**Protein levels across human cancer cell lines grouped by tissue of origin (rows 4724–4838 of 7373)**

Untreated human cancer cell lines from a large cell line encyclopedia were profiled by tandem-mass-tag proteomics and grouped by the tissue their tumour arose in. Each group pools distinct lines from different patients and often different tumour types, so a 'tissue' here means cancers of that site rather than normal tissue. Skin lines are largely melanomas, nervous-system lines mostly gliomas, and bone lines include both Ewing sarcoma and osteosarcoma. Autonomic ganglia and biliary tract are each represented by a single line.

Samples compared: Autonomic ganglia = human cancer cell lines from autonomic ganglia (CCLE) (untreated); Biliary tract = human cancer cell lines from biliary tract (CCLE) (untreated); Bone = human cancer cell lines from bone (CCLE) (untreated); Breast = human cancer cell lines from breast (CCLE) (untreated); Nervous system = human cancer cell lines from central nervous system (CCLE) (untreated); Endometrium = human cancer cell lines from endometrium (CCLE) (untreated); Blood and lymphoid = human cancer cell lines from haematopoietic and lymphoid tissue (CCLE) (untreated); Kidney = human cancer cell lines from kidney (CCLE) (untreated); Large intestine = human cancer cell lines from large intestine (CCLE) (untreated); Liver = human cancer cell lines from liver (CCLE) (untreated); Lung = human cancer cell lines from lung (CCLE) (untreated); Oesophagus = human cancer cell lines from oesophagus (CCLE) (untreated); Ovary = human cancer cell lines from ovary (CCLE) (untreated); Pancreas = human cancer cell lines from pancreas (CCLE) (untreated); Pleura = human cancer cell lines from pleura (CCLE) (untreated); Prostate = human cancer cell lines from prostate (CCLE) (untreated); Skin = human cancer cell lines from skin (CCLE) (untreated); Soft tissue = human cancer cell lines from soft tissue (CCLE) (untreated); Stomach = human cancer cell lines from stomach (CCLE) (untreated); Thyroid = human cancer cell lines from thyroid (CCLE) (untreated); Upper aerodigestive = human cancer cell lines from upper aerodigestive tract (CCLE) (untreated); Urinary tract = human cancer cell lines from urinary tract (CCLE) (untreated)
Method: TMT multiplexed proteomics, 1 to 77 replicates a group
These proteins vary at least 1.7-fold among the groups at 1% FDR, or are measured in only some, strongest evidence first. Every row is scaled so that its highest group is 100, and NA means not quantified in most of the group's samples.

Symbol	Description	Autonomic ganglia	Biliary tract	Bone	Breast	Nervous system	Endometrium	Blood and lymphoid	Kidney	Large intestine	Liver	Lung	Oesophagus	Ovary	Pancreas	Pleura	Prostate	Skin	Soft tissue	Stomach	Thyroid	Upper aerodigestive	Urinary tract
HERC4	Probable E3 ubiquitin-protein ligase HERC4	25	26	29	37	32	18	29	47	33	26	31	27	31	28	100	40	28	32	31	57	25	25
PUDP	Pseudouridine-5'-phosphatase	63	31	42	61	37	67	95	56	74	57	49	35	55	56	65	54	66	100	45	80	35	52
RNF149	E3 ubiquitin-protein ligase RNF149	65	62	37	61	42	62	40	67	67	57	54	56	62	100	77	64	54	59	86	59	92	66
ISCA2	Iron-sulfur cluster assembly 2 homolog, mitochondrial	70	79	60	70	41	70	100	45	75	67	67	79	74	78	57	83	58	68	68	38	77	75
RAD23B	UV excision repair protein RAD23 homolog B	75	41	51	77	57	59	100	69	75	63	65	68	63	62	68	78	61	62	63	63	52	71
MRPL48	Large ribosomal subunit protein mL48	73	98	93	75	77	83	53	66	88	100	84	82	85	90	84	93	78	88	83	92	90	70
MCM3	DNA replication licensing factor MCM3	49	89	89	65	59	82	100	61	67	77	81	96	87	66	55	64	58	73	62	68	64	66
N4BP3	NEDD4-binding protein 3	NA	NA	37	100	NA	42	66	38	53	NA	38	61	85	30	26	46	NA	38	62	NA	36	54
AMOT	Angiomotin	100	25	60	51	57	42	24	29	40	41	27	51	46	31	25	55	42	27	38	65	40	38
RESF1	Retroelement silencing factor 1	38	34	62	45	41	86	100	36	75	NA	56	67	63	68	42	39	44	52	57	29	79	54
NDUFAF3	NADH dehydrogenase [ubiquinone] 1 alpha subcomplex assembly factor 3	100	33	74	49	50	67	75	44	59	61	62	59	63	59	36	78	64	40	44	35	49	53
TDG	G/T mismatch-specific thymine DNA glycosylase	58	69	65	75	44	66	100	67	62	59	68	74	59	52	62	89	51	56	75	53	79	56
ID1	DNA-binding protein inhibitor ID-1	98	50	62	40	80	46	31	49	65	63	53	100	66	68	44	37	31	52	71	45	81	76
FASTKD5	FAST kinase domain-containing protein 5, mitochondrial	33	100	21	30	30	32	27	31	31	44	32	34	37	33	40	30	40	34	37	57	43	31
ATE1	Arginyl-tRNA--protein transferase 1	64	80	43	65	51	56	96	76	100	80	71	67	65	74	59	71	73	79	74	63	47	63
PCMTD1	Protein-L-isoaspartate O-methyltransferase domain-containing protein 1	71	82	91	70	54	38	85	88	64	62	73	55	75	98	69	100	72	51	58	65	81	71
ATP6V1F	V-type proton ATPase subunit F	74	70	76	66	78	70	83	58	61	54	69	63	62	65	55	90	100	57	55	50	67	60
ERI1	3'-5' exoribonuclease 1	100	41	62	51	59	57	92	64	62	55	62	56	62	58	86	56	54	64	67	78	43	71
EPHA7	Ephrin type-A receptor 7	35	100	45	34	52	21	18	85	30	NA	30	36	23	41	25	21	20	82	25	89	44	NA
ICOSLG	ICOS ligand	NA	53	47	100	30	79	66	NA	73	53	37	NA	58	NA	47	82	NA	NA	60	37	39	NA
ACSF2	Medium-chain acyl-CoA ligase ACSF2, mitochondrial	50	100	19	51	44	43	35	21	42	51	34	43	54	65	42	22	32	34	32	38	34	37
MNAT1	CDK-activating kinase assembly factor MAT1	81	35	68	50	50	72	75	55	56	58	60	67	57	71	47	59	64	60	52	37	100	63
RAP1B	Ras-related protein Rap-1b	43	69	64	55	88	72	58	88	53	74	69	80	73	79	100	44	57	61	73	71	82	76
ZNF367	Zinc finger protein 367	60	NA	NA	NA	46	100	NA	NA	NA	NA	NA	NA	NA	NA	31	75	NA	38	NA	20	NA	NA
EMC2	ER membrane protein complex subunit 2	42	100	68	73	70	63	41	57	52	60	65	63	59	66	62	57	61	65	59	92	73	63
TUBA3C		69	63	83	54	87	59	45	94	44	58	77	48	61	52	100	56	74	79	50	75	36	55
HSF2	Heat shock factor protein 2	67	65	NA	NA	45	81	77	NA	NA	NA	NA	44	NA	NA	100	NA	NA	55	41	13	NA	NA
PELI3	E3 ubiquitin-protein ligase pellino homolog 3	54	34	NA	NA	32	46	75	26	NA	34	NA	100	NA	36	23	36	NA	23	38	19	NA	NA
TMEM185B	Transmembrane protein 185B	56	NA	73	63	80	69	42	81	66	61	67	68	71	100	77	63	59	82	78	47	84	67
HNRNPM	Heterogeneous nuclear ribonucleoprotein M	80	63	100	68	56	89	85	55	67	70	72	83	67	71	60	89	64	83	67	53	80	86
PRKD3	Serine/threonine-protein kinase D3	NA	NA	64	52	NA	48	NA	52	NA	46	NA	39	58	NA	67	NA	100	79	NA	NA	NA	NA
CDKN2AIP	CDKN2A-interacting protein	100	33	59	49	42	63	59	42	54	50	49	56	68	54	42	54	45	40	61	33	52	55
TMEM141	Transmembrane protein 141	44	NA	27	42	35	38	22	35	41	NA	32	75	NA	52	49	100	NA	60	56	40	69	48
TAX1BP1	Tax1-binding protein 1	46	53	50	60	61	36	44	44	50	46	52	62	40	74	68	75	61	34	100	31	51	44
FYN	Tyrosine-protein kinase Fyn	51	43	100	38	57	47	28	28	38	38	39	48	46	36	48	38	47	57	52	48	46	41
SLC26A6	Solute carrier family 26 member 6	26	68	41	55	71	73	34	37	58	100	53	66	47	45	28	91	83	44	51	44	53	46
ZMPSTE24	CAAX prenyl protease 1 homolog	72	88	77	93	100	65	45	66	66	70	77	71	83	75	67	56	61	80	80	77	96	76
TBC1D10A	TBC1 domain family member 10A	NA	44	48	88	81	57	54	85	56	53	54	66	55	65	79	52	100	54	67	65	65	60
RBBP9	Serine hydrolase RBBP9	73	NA	49	58	50	57	53	100	53	53	62	42	38	48	74	81	65	69	70	93	26	49
WDCP	WD repeat and coiled-coil-containing protein	80	72	90	44	59	66	100	59	52	70	66	67	55	54	74	55	66	71	54	47	53	58
PEA15	Astrocytic phosphoprotein PEA-15	66	67	34	57	100	48	60	74	49	43	46	41	40	45	94	73	84	41	56	61	37	89
MPDU1	Mannose-P-dolichol utilization defect 1	29	100	58	55	80	44	36	60	52	94	65	56	52	52	94	55	67	55	57	84	36	NA
SLC4A2	Anion exchange protein 2	27	74	43	63	73	97	50	83	47	57	56	47	74	61	22	100	79	78	56	30	46	52
CSTF1	Cleavage stimulation factor subunit 1	74	61	100	62	53	78	63	46	59	69	68	79	63	71	51	72	58	65	51	57	82	63
MERTK	Tyrosine-protein kinase Mer	76	92	60	60	64	73	39	69	51	52	71	72	79	64	60	100	62	90	41	80	63	68
PCK2	Phosphoenolpyruvate carboxykinase [GTP], mitochondrial	57	47	83	70	31	100	59	32	99	62	68	78	74	83	42	58	54	73	82	73	70	88
SASH1	SAM and SH3 domain-containing protein 1	NA	33	61	42	47	41	36	40	41	34	38	33	47	41	38	40	100	57	34	49	32	48
TSPAN14	Tetraspanin-14	NA	100	37	39	36	46	32	43	44	82	33	42	53	57	54	39	56	34	49	39	57	76
SLX4	Structure-specific endonuclease subunit SLX4	95	53	76	63	55	100	68	38	53	57	56	70	56	52	44	56	48	59	47	42	66	64
EIF2B5	Translation initiation factor eIF2B subunit epsilon	44	65	64	76	78	53	98	74	73	68	69	52	68	53	68	59	76	68	82	100	53	58
SPIN1	Spindlin-1	62	47	100	46	38	58	48	38	43	58	46	63	47	44	36	43	34	44	38	48	72	59
XPO4	Exportin-4	43	74	67	69	65	69	91	88	100	64	71	66	79	67	77	54	93	98	89	82	69	68
COMMD1	COMM domain-containing protein 1	73	43	63	55	69	59	48	69	49	50	59	45	56	49	100	53	67	67	42	85	38	53
HK2	Hexokinase-2	48	23	41	55	57	46	72	64	61	53	56	56	77	51	100	47	84	44	82	59	72	55
ADO	2-aminoethanethiol dioxygenase	67	42	63	63	52	60	86	73	75	55	62	54	53	52	42	100	75	60	72	41	46	60
COX5A	Cytochrome c oxidase subunit 5A, mitochondrial	57	99	73	62	54	72	77	39	61	53	63	67	72	62	36	100	56	45	67	36	83	67
CNTNAP2	Contactin-associated protein-like 2	NA	NA	17	NA	NA	NA	NA	NA	NA	NA	NA	NA	NA	NA	100	NA	NA	NA	NA	60	NA	NA
ELP2	Elongator complex protein 2	82	55	93	64	62	62	95	76	68	71	72	74	61	54	100	66	79	71	59	83	45	60
NUDT16	U8 snoRNA-decapping enzyme	100	41	22	55	62	56	64	57	60	56	57	40	59	59	62	52	66	56	47	67	40	56
PTK2	Focal adhesion kinase 1	49	46	58	42	43	38	31	63	43	38	39	42	46	46	100	37	41	49	37	70	42	51
DICER1	Endoribonuclease Dicer	49	100	34	50	36	40	59	42	46	57	46	57	43	48	51	34	45	61	41	57	61	52
C1GALT1C1	C1GALT1-specific chaperone 1	NA	100	35	56	97	61	37	57	64	67	57	57	61	61	50	47	53	54	61	60	68	59
RDH13	Retinol dehydrogenase 13	33	62	44	74	43	100	45	53	86	65	68	62	87	71	53	90	60	62	70	41	59	58
TSHZ3	Teashirt homolog 3	25	NA	77	NA	NA	NA	NA	NA	NA	NA	NA	NA	NA	NA	NA	NA	NA	59	NA	100	NA	NA
GAK	Cyclin-G-associated kinase	63	48	52	84	68	61	100	85	94	64	70	62	59	64	69	52	73	61	83	63	52	67
ING4	Inhibitor of growth protein 4	92	42	74	78	60	91	100	62	62	53	69	71	85	57	39	70	64	50	71	28	52	92
MBD4	Methyl-CpG-binding domain protein 4	80	86	78	77	56	58	100	50	65	74	76	92	63	67	34	54	61	48	54	73	84	76
TIGAR	Fructose-2,6-bisphosphatase TIGAR	47	38	43	37	38	49	58	58	54	32	46	34	51	36	100	36	78	75	63	32	36	39
AKAP1	A-kinase anchor protein 1, mitochondrial	63	100	68	75	47	94	61	48	100	84	70	80	56	93	54	95	59	54	89	44	72	64
RPS4X	Small ribosomal subunit protein eS4, X isoform	66	49	66	63	66	45	75	72	65	62	61	55	58	63	72	44	67	69	65	100	65	55
DNPEP	Aspartyl aminopeptidase	72	79	60	81	60	48	77	94	97	60	64	55	59	66	100	44	64	71	78	78	49	63
CHMP2A	Charged multivesicular body protein 2A	88	62	38	67	75	42	66	92	79	64	66	40	68	65	98	60	72	76	69	100	52	50
MAN2B1	Lysosomal alpha-mannosidase	83	100	57	78	87	62	88	67	46	61	57	48	52	53	51	63	77	63	42	53	59	59
DNAH6	Dynein axonemal heavy chain 6	84	NA	100	NA	NA	NA	NA	21	NA	NA	NA	NA	NA	NA	18	20	NA	39	35	14	NA	NA
MYO18A	Unconventional myosin-XVIIIa	21	100	34	60	81	50	67	60	75	70	57	70	44	88	48	50	68	48	82	49	70	81
RAB8B	Ras-related protein Rab-8B	49	100	46	51	77	46	52	73	39	78	54	40	60	46	93	52	77	63	57	96	51	70
SNTB1	Beta-1-syntrophin	23	100	23	18	36	72	49	61	48	94	35	20	52	18	26	20	67	21	40	35	16	19
ASPM	Abnormal spindle-like microcephaly-associated protein	40	NA	45	47	56	42	54	37	36	35	43	49	38	32	25	27	41	35	47	100	35	44
GOLPH3L	Golgi phosphoprotein 3-like	71	71	69	79	74	77	76	97	85	60	66	46	77	75	84	100	56	59	57	73	43	65
SEC11C	Signal peptidase complex catalytic subunit SEC11C	49	60	57	50	40	43	75	50	61	47	57	44	47	53	84	100	90	66	87	55	38	53
ZFAND2B	AN1-type zinc finger protein 2B	52	57	88	57	50	58	100	57	73	66	59	53	59	62	38	63	56	53	63	46	50	57
EIF2B1	Translation initiation factor eIF2B subunit alpha	100	52	52	62	61	42	93	71	67	59	70	46	65	57	75	48	75	75	68	71	46	49
TMEM134	Transmembrane protein 134	47	52	46	68	58	51	24	38	52	NA	40	62	51	64	39	79	35	46	48	32	100	56
LYSMD2	LysM and putative peptidoglycan-binding domain-containing protein 2	76	33	30	52	53	43	100	60	72	31	57	45	55	57	74	93	82	35	66	47	39	70
MKI67	Proliferation marker protein Ki-67	75	69	84	62	46	79	77	48	70	80	67	99	87	64	29	55	58	61	68	35	100	73
ZBTB7A	Zinc finger and BTB domain-containing protein 7A	68	55	54	68	69	71	63	53	86	51	58	78	57	89	75	62	62	45	100	49	99	83
PRADC1	Protease-associated domain-containing protein 1	44	NA	48	41	60	44	54	25	41	NA	36	36	48	30	21	100	36	35	29	22	30	29
ECPAS	Proteasome adapter and scaffold protein ECM29	34	33	40	55	55	37	51	76	52	52	50	42	54	38	100	50	46	71	67	97	43	41
HINT2	Adenosine 5'-monophosphoramidase HINT2	57	54	86	63	58	58	83	34	69	59	66	62	57	75	34	100	48	54	59	47	51	57
RPL18	Large ribosomal subunit protein eL18	31	75	45	63	78	44	63	76	63	59	64	51	64	62	72	45	69	69	80	100	70	54
PRPF18	Pre-mRNA-splicing factor 18	100	70	69	65	54	67	87	57	72	60	63	67	58	67	53	60	60	69	67	48	67	68
SH3GL1	Endophilin-A2	94	25	55	56	65	63	72	100	50	48	54	55	46	45	67	55	69	75	53	57	50	79
MYL6	Myosin light polypeptide 6	19	31	45	44	47	37	51	100	48	38	41	47	37	54	69	46	48	31	46	44	37	58
LMNB2		96	62	100	55	67	81	50	57	59	57	62	83	55	70	77	59	53	72	53	70	88	75
SUPT4H1	Transcription elongation factor SPT4	60	70	83	66	50	82	100	56	66	82	79	75	70	78	39	81	68	63	76	40	76	80
MIEN1	Migration and invasion enhancer 1	46	33	54	55	44	50	100	56	71	49	53	53	41	45	42	52	60	39	85	38	34	45
YKT6	Synaptobrevin homolog YKT6	80	87	49	79	100	43	59	92	72	57	63	51	56	54	77	46	92	82	91	77	54	46
DNMT3B	DNA (cytosine-5)-methyltransferase 3B	NA	NA	36	39	NA	NA	NA	NA	19	100	36	NA	58	NA	NA	24	24	56	28	53	NA	NA
HOMER2	Homer protein homolog 2	22	24	28	35	26	81	38	41	23	25	31	64	50	27	30	100	21	40	29	23	44	21
SLC2A6	Solute carrier family 2, facilitated glucose transporter member 6	NA	NA	22	50	43	42	24	67	32	39	NA	NA	44	57	100	44	40	35	27	57	NA	31
RPS27L	Ribosomal protein eS27-like	50	32	40	54	61	40	62	58	61	53	52	47	48	51	100	44	62	64	66	82	52	49
PLEKHA3	Pleckstrin homology domain-containing family A member 3	46	36	48	49	100	70	41	58	45	55	56	47	58	54	51	93	64	41	45	53	36	54
ACTB	Actin, cytoplasmic 1	41	100	58	65	86	66	57	78	52	61	58	58	68	56	50	36	53	57	57	65	63	66
UNC45A	Protein unc-45 homolog A	35	49	41	73	66	52	64	82	71	56	60	67	51	59	85	68	71	52	75	100	62	53
SENP7	Sentrin-specific protease 7	81	100	79	58	52	59	90	43	52	73	57	78	62	72	36	63	62	62	37	57	67	62
SLC7A8	Large neutral amino acids transporter small subunit 2	NA	37	NA	39	NA	25	NA	27	NA	NA	32	54	NA	NA	28	NA	39	NA	NA	NA	100	30
PDIA5	Protein disulfide-isomerase A5	52	60	48	43	52	68	29	57	48	48	47	35	57	48	51	64	45	61	40	100	42	59
ADSS1	Adenylosuccinate synthetase isozyme 1	52	74	40	58	51	49	100	66	54	58	59	64	46	51	45	62	67	54	51	68	50	29
NAP1L4	Nucleosome assembly protein 1-like 4	65	28	82	54	46	67	100	83	74	61	51	49	44	51	70	70	71	64	53	57	49	66
RPS2	Small ribosomal subunit protein uS5	42	46	54	57	62	38	67	69	59	54	55	49	51	51	77	44	62	69	64	100	61	45
TRIM38	E3 ubiquitin-protein ligase TRIM38	77	59	49	66	68	44	76	100	63	41	58	56	73	61	52	34	70	41	68	73	67	67
ARSB	Arylsulfatase B	100	80	62	44	77	60	58	54	37	88	59	42	51	55	80	37	83	72	36	61	43	54
GM2A	Ganglioside GM2 activator	37	55	36	100	67	47	89	32	50	43	54	37	52	61	81	71	92	44	48	43	84	60
SLC52A2	Solute carrier family 52, riboflavin transporter, member 2	NA	NA	44	53	67	41	32	61	54	NA	52	53	52	56	100	41	50	41	51	70	82	NA
UTP14A	U3 small nucleolar RNA-associated protein 14 homolog A	69	78	93	53	46	82	100	57	76	72	68	78	74	65	68	84	70	75	70	45	80	81